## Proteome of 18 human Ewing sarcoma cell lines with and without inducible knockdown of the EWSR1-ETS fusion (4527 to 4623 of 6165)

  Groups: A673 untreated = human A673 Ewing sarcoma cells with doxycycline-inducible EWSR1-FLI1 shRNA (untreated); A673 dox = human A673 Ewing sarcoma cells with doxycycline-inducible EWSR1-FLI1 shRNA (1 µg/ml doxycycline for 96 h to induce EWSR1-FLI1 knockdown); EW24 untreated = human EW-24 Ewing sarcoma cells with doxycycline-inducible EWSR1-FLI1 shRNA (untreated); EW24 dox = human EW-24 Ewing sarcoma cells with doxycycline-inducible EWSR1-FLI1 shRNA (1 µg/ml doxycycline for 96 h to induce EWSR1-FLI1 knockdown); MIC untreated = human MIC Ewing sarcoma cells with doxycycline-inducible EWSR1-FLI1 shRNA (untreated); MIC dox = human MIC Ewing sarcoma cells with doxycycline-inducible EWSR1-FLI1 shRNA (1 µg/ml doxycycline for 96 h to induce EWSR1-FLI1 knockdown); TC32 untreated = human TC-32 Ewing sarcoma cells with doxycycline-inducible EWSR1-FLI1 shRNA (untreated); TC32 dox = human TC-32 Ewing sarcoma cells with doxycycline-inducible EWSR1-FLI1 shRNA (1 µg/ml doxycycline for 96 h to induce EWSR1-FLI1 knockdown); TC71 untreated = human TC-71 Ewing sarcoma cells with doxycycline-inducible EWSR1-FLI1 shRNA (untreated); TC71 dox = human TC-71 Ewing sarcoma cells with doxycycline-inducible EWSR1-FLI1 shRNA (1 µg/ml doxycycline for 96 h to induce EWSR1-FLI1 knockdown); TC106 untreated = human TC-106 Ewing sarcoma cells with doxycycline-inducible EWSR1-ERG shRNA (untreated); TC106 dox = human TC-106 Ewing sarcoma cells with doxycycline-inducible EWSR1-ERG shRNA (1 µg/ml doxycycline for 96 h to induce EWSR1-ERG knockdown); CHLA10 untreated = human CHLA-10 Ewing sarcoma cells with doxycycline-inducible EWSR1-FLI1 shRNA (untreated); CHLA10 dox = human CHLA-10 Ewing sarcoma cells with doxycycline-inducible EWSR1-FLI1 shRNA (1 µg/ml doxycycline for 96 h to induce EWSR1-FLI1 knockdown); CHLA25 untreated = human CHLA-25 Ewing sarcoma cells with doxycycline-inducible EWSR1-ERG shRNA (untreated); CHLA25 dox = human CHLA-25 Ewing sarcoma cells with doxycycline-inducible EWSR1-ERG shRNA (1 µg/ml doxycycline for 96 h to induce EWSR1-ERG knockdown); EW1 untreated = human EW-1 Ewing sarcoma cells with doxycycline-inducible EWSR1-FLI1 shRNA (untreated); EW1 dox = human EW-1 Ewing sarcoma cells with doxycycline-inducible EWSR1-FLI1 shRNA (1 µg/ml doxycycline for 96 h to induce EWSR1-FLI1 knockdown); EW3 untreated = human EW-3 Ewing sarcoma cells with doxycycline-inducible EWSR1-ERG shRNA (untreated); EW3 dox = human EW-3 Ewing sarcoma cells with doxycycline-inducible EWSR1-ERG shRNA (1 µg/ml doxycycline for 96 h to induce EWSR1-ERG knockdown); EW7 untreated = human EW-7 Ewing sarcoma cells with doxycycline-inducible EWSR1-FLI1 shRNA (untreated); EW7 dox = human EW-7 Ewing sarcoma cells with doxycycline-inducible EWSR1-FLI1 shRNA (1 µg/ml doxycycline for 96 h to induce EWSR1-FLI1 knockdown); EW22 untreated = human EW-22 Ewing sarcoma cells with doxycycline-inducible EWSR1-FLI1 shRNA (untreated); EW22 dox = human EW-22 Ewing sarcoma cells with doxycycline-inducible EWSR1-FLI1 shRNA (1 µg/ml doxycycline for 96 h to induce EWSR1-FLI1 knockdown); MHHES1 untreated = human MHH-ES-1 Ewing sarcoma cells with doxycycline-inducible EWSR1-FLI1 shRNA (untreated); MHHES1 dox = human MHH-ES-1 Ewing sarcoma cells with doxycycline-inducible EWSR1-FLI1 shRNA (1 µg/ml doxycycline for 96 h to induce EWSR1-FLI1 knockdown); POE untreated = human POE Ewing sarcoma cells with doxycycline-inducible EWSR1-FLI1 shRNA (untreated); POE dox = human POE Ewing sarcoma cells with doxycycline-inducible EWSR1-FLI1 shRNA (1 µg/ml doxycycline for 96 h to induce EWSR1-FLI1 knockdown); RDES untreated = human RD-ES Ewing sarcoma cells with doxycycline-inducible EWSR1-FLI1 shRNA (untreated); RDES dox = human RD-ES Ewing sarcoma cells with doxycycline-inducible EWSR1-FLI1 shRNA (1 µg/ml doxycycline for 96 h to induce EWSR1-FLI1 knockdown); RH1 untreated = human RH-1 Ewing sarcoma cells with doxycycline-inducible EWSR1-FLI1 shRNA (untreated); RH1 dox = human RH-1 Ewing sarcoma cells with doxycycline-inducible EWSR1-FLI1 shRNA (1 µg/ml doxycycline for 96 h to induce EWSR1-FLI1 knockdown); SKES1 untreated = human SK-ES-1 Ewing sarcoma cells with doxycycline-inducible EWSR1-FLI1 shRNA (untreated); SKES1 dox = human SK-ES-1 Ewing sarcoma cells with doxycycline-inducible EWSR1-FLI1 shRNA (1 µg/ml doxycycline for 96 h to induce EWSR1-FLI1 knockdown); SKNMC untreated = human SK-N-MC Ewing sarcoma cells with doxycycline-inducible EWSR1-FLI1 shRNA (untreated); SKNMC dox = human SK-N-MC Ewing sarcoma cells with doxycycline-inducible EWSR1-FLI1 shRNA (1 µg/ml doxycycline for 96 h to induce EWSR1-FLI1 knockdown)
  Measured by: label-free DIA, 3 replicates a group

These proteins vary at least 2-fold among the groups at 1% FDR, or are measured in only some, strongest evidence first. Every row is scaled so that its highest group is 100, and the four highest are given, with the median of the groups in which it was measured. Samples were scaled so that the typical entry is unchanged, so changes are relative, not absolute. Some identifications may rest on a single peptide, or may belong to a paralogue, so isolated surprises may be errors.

EEF1B2 (Elongation factor 1-beta): TC106 dox (100), TC106 untreated (90), POE dox (75), CHLA25 dox (70), median of 36 (47); EEF1E1 (Eukaryotic translation elongation factor 1 epsilon-1): SKNMC untreated (100), TC106 dox (98), EW7 untreated (97), EW7 dox (96), median of 36 (71); CENPC (Centromere protein C): RH1 untreated (100), RH1 dox (95), MHHES1 untreated (18), SKNMC dox (16), median of 6 (16); CLEC3B (Tetranectin): TC106 dox (100), TC106 untreated (58), CHLA25 untreated (57), CHLA25 dox (40), median of 18 (27); PHYHD1 (Phytanoyl-CoA dioxygenase domain-containing protein 1): TC32 untreated (100), TC71 untreated (97), RH1 untreated (89), TC71 dox (89), median of 36 (66); ANKRA2 (Ankyrin repeat family A protein 2): MIC dox (100), EW7 untreated (90), CHLA25 untreated (78), MIC untreated (74), median of 36 (50); FMC1 (Protein FMC1 homolog): SKES1 dox (100), SKES1 untreated (69), EW22 dox (67), CHLA10 dox (57), median of 10 (44); SPTLC1 (Serine palmitoyltransferase 1): TC106 dox (100), MHHES1 dox (82), TC106 untreated (81), EW22 untreated (78), median of 36 (49); AP3B1 (AP-3 complex subunit beta-1): MHHES1 dox (100), SKNMC dox (96), SKNMC untreated (95), TC106 untreated (95), median of 36 (66); SPTBN5 (Spectrin beta chain, non-erythrocytic 5): MIC untreated (100), RH1 untreated (96), RH1 dox (86), EW7 untreated (84), median of 36 (43); TBRG4 (FAST kinase domain-containing protein 4): EW7 dox (100), RH1 dox (99), SKNMC untreated (90), EW7 untreated (90), median of 36 (66); TMEM65 (Transmembrane protein 65): EW1 dox (100), EW1 untreated (60), CHLA10 dox (54), CHLA10 untreated (43), median of 10 (21); SERPINB9 (Serpin B9): A673 dox (100), A673 untreated (88), MHHES1 dox (26), CHLA10 dox (15), median of 6 (15).
KRT7 (Keratin, type II cytoskeletal 7): TC32 untreated (100), TC32 dox (91), CHLA10 dox (21), EW22 dox (15), median of 10 (11); FKBP3 (Peptidyl-prolyl cis-trans isomerase FKBP3): TC71 dox (100), A673 untreated (85), SKES1 dox (83), TC32 dox (83), median of 36 (64); CHCHD1 (Small ribosomal subunit protein mS37): CHLA25 dox (100), SKES1 dox (95), MHHES1 dox (92), CHLA25 untreated (89), median of 36 (69); UFD1 (Ubiquitin recognition factor in ER-associated degradation protein 1): A673 untreated (100), A673 dox (94), POE untreated (93), RDES untreated (80), median of 36 (53); DHX8 (ATP-dependent RNA helicase DHX8): TC106 untreated (100), TC106 dox (93), CHLA25 untreated (92), EW24 untreated (90), median of 36 (61); SON (Protein SON): RH1 dox (100), SKNMC dox (99), RH1 untreated (98), CHLA10 dox (96), median of 36 (57); PIP4K2B (Phosphatidylinositol 5-phosphate 4-kinase type-2 beta): EW24 untreated (100), MIC dox (98), EW24 dox (95), CHLA25 untreated (93), median of 28 (70); TBC1D8B (TBC1 domain family member 8B): TC106 dox (100), TC106 untreated (77), CHLA25 dox (60), CHLA25 untreated (57), median of 36 (39); GID8 (Glucose-induced degradation protein 8 homolog): EW7 untreated (100), EW7 dox (93), EW3 untreated (92), CHLA25 untreated (91), median of 36 (63); CGN (Cingulin): POE untreated (100), EW1 dox (99), CHLA25 dox (98), POE dox (90), median of 36 (58); SLC26A2 (Sulfate transporter): A673 untreated (100), EW3 untreated (51), A673 dox (41), RH1 untreated (31), median of 6 (31); RBM22 (Pre-mRNA-splicing factor RBM22): TC106 untreated (100), TC106 dox (86), EW1 dox (85), EW1 untreated (78), median of 36 (47); EIF3G (Eukaryotic translation initiation factor 3 subunit G): TC106 untreated (100), EW1 untreated (97), TC106 dox (91), RDES untreated (89), median of 36 (73).
KDM3B (Lysine-specific demethylase 3B): TC32 untreated (100), TC71 dox (70), SKNMC dox (58), A673 dox (55), median of 36 (34); CA1 (Carbonic anhydrase 1): SKNMC untreated (100), SKNMC dox (88), EW1 untreated (76), EW1 dox (75), median of 16 (51); RPS2 (Small ribosomal subunit protein uS5): TC71 untreated (100), TC32 untreated (92), RH1 untreated (86), TC32 dox (84), median of 36 (67); GALT (Galactose-1-phosphate uridylyltransferase): CHLA10 dox (100), TC32 dox (85), CHLA10 untreated (73), TC32 untreated (57), median of 6 (57); PSMC4 (26S proteasome regulatory subunit 6B): TC106 dox (100), TC106 untreated (86), RH1 untreated (82), RH1 dox (75), median of 36 (65); MLEC (Malectin): A673 dox (100), EW24 dox (97), EW24 untreated (96), RDES dox (95), median of 36 (64); PTGS1 (Prostaglandin G/H synthase 1): EW3 untreated (100), EW3 dox (68), CHLA10 dox (40), A673 dox (27), median of 6 (27); MED14 (Mediator of RNA polymerase II transcription subunit 14): A673 untreated (100), A673 dox (91), RH1 dox (78), EW22 untreated (78), median of 36 (62); ARMC9 (LisH domain-containing protein ARMC9): MHHES1 dox (100), MHHES1 untreated (76), RDES dox (14), RH1 dox (8), median of 6 (8); VMA12 (Vacuolar ATPase assembly protein VMA12): EW22 dox (100), EW22 untreated (81), SKES1 dox (78), TC71 dox (69), median of 18 (49); CHD2 (Chromodomain-helicase-DNA-binding protein 2): MIC untreated (100), MIC dox (85), POE dox (65), POE untreated (59), median of 24 (33); PLPBP (Pyridoxal phosphate homeostasis protein): MHHES1 dox (100), RDES dox (89), TC106 untreated (86), A673 dox (85), median of 36 (64); EIF3E (Eukaryotic translation initiation factor 3 subunit E): TC71 untreated (100), RH1 untreated (96), SKES1 untreated (95), TC32 untreated (92), median of 36 (76).
EIF2B3 (Translation initiation factor eIF2B subunit gamma): TC71 untreated (100), EW22 untreated (86), TC106 dox (79), RH1 dox (79), median of 36 (65); RPL4 (Large ribosomal subunit protein uL4): TC71 untreated (100), RDES untreated (100), RH1 untreated (94), TC32 untreated (93), median of 36 (73); SYNCRIP (Heterogeneous nuclear ribonucleoprotein Q): RDES dox (100), SKNMC untreated (89), SKNMC dox (86), RDES untreated (83), median of 36 (64); SLTM (SAFB-like transcription modulator): TC71 dox (100), POE dox (96), EW3 dox (91), EW3 untreated (90), median of 36 (61); EIF3M (Eukaryotic translation initiation factor 3 subunit M): TC71 untreated (100), RDES untreated (98), A673 untreated (95), EW1 untreated (94), median of 36 (81); TARDBP (TAR DNA-binding protein 43): CHLA10 dox (100), CHLA10 untreated (92), MIC untreated (79), EW24 dox (77), median of 36 (68); UBN1 (Ubinuclein-1): CHLA25 untreated (100), TC106 untreated (76), TC106 dox (73), EW3 untreated (42), median of 8 (30); CCT7 (T-complex protein 1 subunit eta): TC106 dox (100), TC71 untreated (97), TC106 untreated (94), RDES untreated (86), median of 36 (69); CLTC (Clathrin heavy chain 1): TC106 untreated (100), TC106 dox (98), RDES dox (92), EW7 dox (84), median of 36 (69); CCT4 (T-complex protein 1 subunit delta): TC71 untreated (100), TC106 dox (94), RDES untreated (89), RDES dox (88), median of 36 (66); SLC12A2 (Solute carrier family 12 member 2): MIC dox (100), CHLA25 untreated (100), MIC untreated (99), TC32 untreated (92), median of 36 (63); TDRKH (Tudor and KH domain-containing protein): EW7 dox (100), EW22 dox (74), EW7 untreated (71), EW24 dox (70), median of 12 (62); RPS14 (Small ribosomal subunit protein uS11): TC71 untreated (100), TC32 untreated (88), RH1 untreated (87), RH1 dox (81), median of 36 (66).
IBA57 (Iron-sulfur cluster assembly factor IBA57, mitochondrial): EW7 dox (100), EW7 untreated (96), A673 untreated (94), EW22 dox (75), median of 32 (57); SLC17A5 (Sialin): CHLA10 dox (100), CHLA10 untreated (90), A673 dox (58), A673 untreated (36), median of 8 (30); SERBP1 (SERPINE1 mRNA-binding protein 1): TC71 untreated (100), MHHES1 untreated (89), EW22 untreated (80), RDES untreated (79), median of 36 (60); PSMD2 (26S proteasome non-ATPase regulatory subunit 2): RDES dox (100), RDES untreated (82), TC106 dox (76), A673 untreated (75), median of 36 (57); ZNF277 (Zinc finger protein 277): CHLA25 dox (100), TC71 untreated (94), SKES1 untreated (93), CHLA25 untreated (88), median of 24 (24); CCT8 (T-complex protein 1 subunit theta): TC71 untreated (100), TC106 dox (96), RDES untreated (91), TC106 untreated (88), median of 36 (71); PRPF8 (Pre-mRNA-processing-splicing factor 8): RH1 untreated (100), RH1 dox (100), MHHES1 untreated (89), MIC untreated (89), median of 36 (75); EIF4E (Eukaryotic translation initiation factor 4E): EW7 untreated (100), EW7 dox (94), TC32 untreated (83), POE untreated (75), median of 36 (57); PSD4 (PH and SEC7 domain-containing protein 4): TC32 dox (100), EW22 dox (99), EW22 untreated (77), EW24 dox (75), median of 30 (38); ARPC2 (Actin-related protein 2/3 complex subunit 2): RDES dox (100), RDES untreated (98), MIC dox (90), MIC untreated (89), median of 36 (61); KPNA1 (Importin subunit alpha-5): EW7 untreated (100), RH1 untreated (81), A673 untreated (77), RH1 dox (71), median of 36 (48); DDX42 (ATP-dependent RNA helicase DDX42): EW24 dox (100), POE dox (94), TC106 dox (94), SKES1 dox (93), median of 36 (57); CPB2 (Carboxypeptidase B2): TC106 untreated (100), SKES1 untreated (92), TC106 dox (82), TC32 dox (78), median of 24 (51).
MAB21L4 (Protein mab-21-like 4): CHLA10 dox (100), TC106 dox (58), CHLA25 dox (54), CHLA10 untreated (54), median of 34 (39); ANAPC1 (Anaphase-promoting complex subunit 1): TC32 untreated (100), TC32 dox (75), POE untreated (48), SKNMC untreated (43), median of 30 (11); SNW1 (SNW domain-containing protein 1): EW1 untreated (100), TC71 untreated (88), MIC dox (78), RH1 untreated (76), median of 36 (56); EIF3I (Eukaryotic translation initiation factor 3 subunit I): TC106 untreated (100), TC106 dox (92), RDES untreated (81), EW1 untreated (79), median of 36 (64); TRRAP (Transformation/transcription domain-associated protein): MIC untreated (100), CHLA10 dox (99), TC32 untreated (95), EW24 dox (89), median of 36 (62); CSPG4 (Chondroitin sulfate proteoglycan 4): EW7 untreated (100), A673 dox (78), EW7 dox (72), TC106 dox (63), median of 32 (38); IMP3 (U3 small nucleolar ribonucleoprotein protein IMP3): EW1 dox (100), EW1 untreated (98), RH1 untreated (96), TC71 untreated (93), median of 32 (55); SEH1L (Nucleoporin SEH1): MIC untreated (100), TC71 untreated (85), MIC dox (82), MHHES1 untreated (81), median of 36 (56); EMILIN2 (EMILIN-2): RDES dox (100), A673 dox (99), RDES untreated (57), A673 untreated (41), median of 6 (41); RPL3 (Large ribosomal subunit protein uL3): TC71 untreated (100), TC32 untreated (97), EW1 untreated (93), RH1 untreated (92), median of 36 (74); NFATC2IP (NFATC2-interacting protein): MHHES1 untreated (100), CHLA25 untreated (100), RDES untreated (91), CHLA25 dox (84), median of 32 (51); ACP1 (Low molecular weight phosphotyrosine protein phosphatase): TC106 dox (100), TC106 untreated (99), TC71 dox (91), MIC dox (81), median of 36 (55); YWHAQ (14-3-3 protein theta): MIC untreated (100), MIC dox (97), RDES dox (96), EW3 untreated (96), median of 36 (70).
ACBD6 (Acyl-CoA-binding domain-containing protein 6): CHLA10 untreated (100), TC32 untreated (98), TC32 dox (96), CHLA10 dox (80), median of 12 (63); DHX15 (ATP-dependent RNA helicase DHX15): RH1 untreated (100), RH1 dox (95), EW7 untreated (86), EW3 dox (79), median of 36 (59); EIF3L (Eukaryotic translation initiation factor 3 subunit L): CHLA25 dox (100), RDES untreated (99), RDES dox (95), A673 untreated (94), median of 36 (79); VHL (von Hippel-Lindau disease tumor suppressor): TC32 dox (100), MIC untreated (70), SKNMC dox (67), TC32 untreated (65), median of 36 (41); CLN5 (Bis(monoacylglycero)phosphate synthase CLN5): EW1 untreated (100), CHLA10 untreated (94), EW1 dox (83), SKES1 untreated (82), median of 12 (55); RIC8A (Chaperone Ric-8A): POE untreated (100), A673 dox (96), POE dox (93), A673 untreated (93), median of 36 (69); RNF213 (E3 ubiquitin-protein ligase RNF213): TC106 dox (100), RDES dox (97), EW3 dox (96), CHLA10 dox (89), median of 36 (67); CCT6A (T-complex protein 1 subunit zeta): TC71 untreated (100), TC106 dox (96), TC106 untreated (95), RDES dox (87), median of 36 (67); PSMD6 (26S proteasome non-ATPase regulatory subunit 6): TC106 dox (100), TC106 untreated (92), CHLA25 dox (88), CHLA25 untreated (84), median of 36 (67); PEG3 (Paternally-expressed gene 3 protein): EW3 untreated (100), EW3 dox (77), RDES dox (55), A673 dox (55), median of 12 (25); RAPH1 (Ras-associated and pleckstrin homology domains-containing protein 1): EW7 untreated (100), MHHES1 untreated (98), EW7 dox (95), RDES dox (95), median of 36 (74); GLE1 (mRNA export factor GLE1): SKES1 untreated (100), SKES1 dox (97), TC71 dox (94), TC71 untreated (94), median of 8 (66); GDPD1 (Lysophospholipase D GDPD1): POE dox (100), POE untreated (97), SKES1 dox (87), SKES1 untreated (66), median of 12 (36).
NBAS (NBAS subunit of NRZ tethering complex): SKES1 dox (100), EW22 dox (91), SKES1 untreated (85), EW22 untreated (81), median of 34 (61); PPIL3 (Peptidyl-prolyl cis-trans isomerase-like 3): RH1 dox (100), CHLA25 dox (100), POE untreated (97), POE dox (95), median of 36 (62); CCT2 (T-complex protein 1 subunit beta): TC106 dox (100), TC106 untreated (98), TC71 untreated (85), RDES untreated (82), median of 36 (67); ARID1B (AT-rich interactive domain-containing protein 1B): TC71 dox (100), CHLA10 dox (96), CHLA10 untreated (95), SKNMC dox (95), median of 36 (49); POGZ (Pogo transposable element with ZNF domain): CHLA10 dox (100), MIC untreated (95), MIC dox (93), CHLA10 untreated (91), median of 36 (55); SPTY2D1 (Protein SPT2 homolog): A673 dox (100), TC71 untreated (99), SKNMC untreated (97), CHLA25 dox (92), median of 22 (73).